Title: Polar metabolites in human HEK293T cells lacking SDHB or UQCRC1

Human HEK293T cells were profiled by targeted GC-MS of polar metabolites, comparing wild-type cells with CRISPR knockouts of SDHB or UQCRC1. SDHB is the iron–sulfur subunit of succinate dehydrogenase (respiratory Complex II), which oxidises succinate to fumarate in the TCA cycle. UQCRC1 is a core subunit of Complex III, so losing it blocks electron flow from ubiquinol to cytochrome c. All cells were grown in DMEM with serum and uridine, which lets respiration-deficient cells make pyrimidines.

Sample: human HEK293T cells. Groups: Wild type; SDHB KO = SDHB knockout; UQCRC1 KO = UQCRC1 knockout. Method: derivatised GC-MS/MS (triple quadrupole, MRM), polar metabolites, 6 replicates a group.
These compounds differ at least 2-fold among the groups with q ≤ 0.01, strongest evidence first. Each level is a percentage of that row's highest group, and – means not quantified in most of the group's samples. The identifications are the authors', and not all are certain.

• Succinic acid — Wild type = 2, SDHB KO = 100, UQCRC1 KO = 18
• 2-Hydroxyglutaric acid — Wild type = 10, SDHB KO = 4, UQCRC1 KO = 100
• 2-Aminooctanoic acid — Wild type = 100, SDHB KO = 5, UQCRC1 KO = 7
• 3-Hydroxyglutaric acid — Wild type = 11, SDHB KO = 5, UQCRC1 KO = 100
• Aspartic acid — Wild type = 100, SDHB KO = 14, UQCRC1 KO = 7
• Asparagine — Wild type = 100, SDHB KO = 5, UQCRC1 KO = 12
• N-Acetylaspartic acid — Wild type = 100, SDHB KO = 6, UQCRC1 KO = 6
• Isocitric acid — Wild type = 100, SDHB KO = 15, UQCRC1 KO = 9
• Citric acid — Wild type = 100, SDHB KO = 13, UQCRC1 KO = 9
• 2-Aminopimelic acid — Wild type = 100, SDHB KO = 12, UQCRC1 KO = 9
• Malic acid — Wild type = 100, SDHB KO = 14, UQCRC1 KO = 12
• Proline — Wild type = 14, SDHB KO = 100, UQCRC1 KO = 22
• Homocysteine — Wild type = 100, SDHB KO = 19, UQCRC1 KO = 9
• Fumaric acid — Wild type = 100, SDHB KO = 17, UQCRC1 KO = 13
• cis-Aconitic acid — Wild type = 100, SDHB KO = 15, UQCRC1 KO = 12
• Glutaric acid — Wild type = 15, SDHB KO = 55, UQCRC1 KO = 100
• N-Acetylglutamic acid — Wild type = 100, SDHB KO = 16, UQCRC1 KO = 21
• Cystathionine — Wild type = 100, SDHB KO = 47, UQCRC1 KO = 17
• Methylmalonic acid — Wild type = 100, SDHB KO = 12, UQCRC1 KO = 12
• Serine — Wild type = 20, SDHB KO = 46, UQCRC1 KO = 100
• N-Acetylserine — Wild type = 100, SDHB KO = 49, UQCRC1 KO = 21
• Glutamic acid — Wild type = 100, SDHB KO = 29, UQCRC1 KO = 21
• Hydroxyproline — Wild type = 100, SDHB KO = 59, UQCRC1 KO = 28
• 2-Oxoglutaric acid — Wild type = 100, SDHB KO = 23, UQCRC1 KO = 34
• Methionine sulfone — Wild type = 100, SDHB KO = 49, UQCRC1 KO = 24
• 3-Hydroxyisobutyric acid — Wild type = 100, SDHB KO = 30, UQCRC1 KO = 26
• MG 18:0 — Wild type = 100, SDHB KO = 68, UQCRC1 KO = 23
• Dihydroxyacetone phosphate — Wild type = 100, SDHB KO = 67, UQCRC1 KO = 7
• Phosphoenolpyruvic acid — Wild type = 100, SDHB KO = 83, UQCRC1 KO = 28
• 3-Sulfinoalanine — Wild type = 100, SDHB KO = 31, UQCRC1 KO = 20
• Lathosterol — Wild type = 100, SDHB KO = 48, UQCRC1 KO = 22
• Maltose — Wild type = 100, SDHB KO = 44, UQCRC1 KO = 29
• 3-Hydroxy-3-methylglutaric acid — Wild type = 100, SDHB KO = 21, UQCRC1 KO = 47
• Saccharopine — Wild type = 29, SDHB KO = 20, UQCRC1 KO = 100
• Glyceraldehyde 3-phosphate — Wild type = 100, SDHB KO = 96, UQCRC1 KO = 16
• 3-Phosphoglyceric acid — Wild type = 93, SDHB KO = 100, UQCRC1 KO = 34
• Dihydroxyacetone — Wild type = 56, SDHB KO = 100, UQCRC1 KO = 42
• 3-Methyl-2-oxovaleric acid — Wild type = 62, SDHB KO = 50, UQCRC1 KO = 100
• Putrescine — Wild type = 100, SDHB KO = 74, UQCRC1 KO = 25
• Lactose — Wild type = 54, SDHB KO = 48, UQCRC1 KO = 100
• Glycerol 3-phosphate — Wild type = 57, SDHB KO = 47, UQCRC1 KO = 100
• Glucose 6-phosphate — Wild type = 68, SDHB KO = 41, UQCRC1 KO = 100
• Mannose 6-phosphate — Wild type = 69, SDHB KO = 44, UQCRC1 KO = 100
• Xylitol — Wild type = 58, SDHB KO = 100, UQCRC1 KO = 43
• Glyoxylic acid — Wild type = 65, SDHB KO = 100, UQCRC1 KO = 39
• Dimethylglycine — Wild type = 66, SDHB KO = 100, UQCRC1 KO = 41

Succinic acid is about fifty times higher in SDHB-deficient cells than in wild-type cells, while fumaric and malic acid are lower, which is what a block at succinate dehydrogenase predicts. 2-Hydroxyglutaric and 3-hydroxyglutaric acid peak in the UQCRC1 knockout, in line with a reductive shift when Complex III is lost. Aspartic acid and asparagine are low in both knockouts, consistent with aspartate synthesis depending on respiration; each knockout is a single engineered line, so some differences may reflect clonal variation.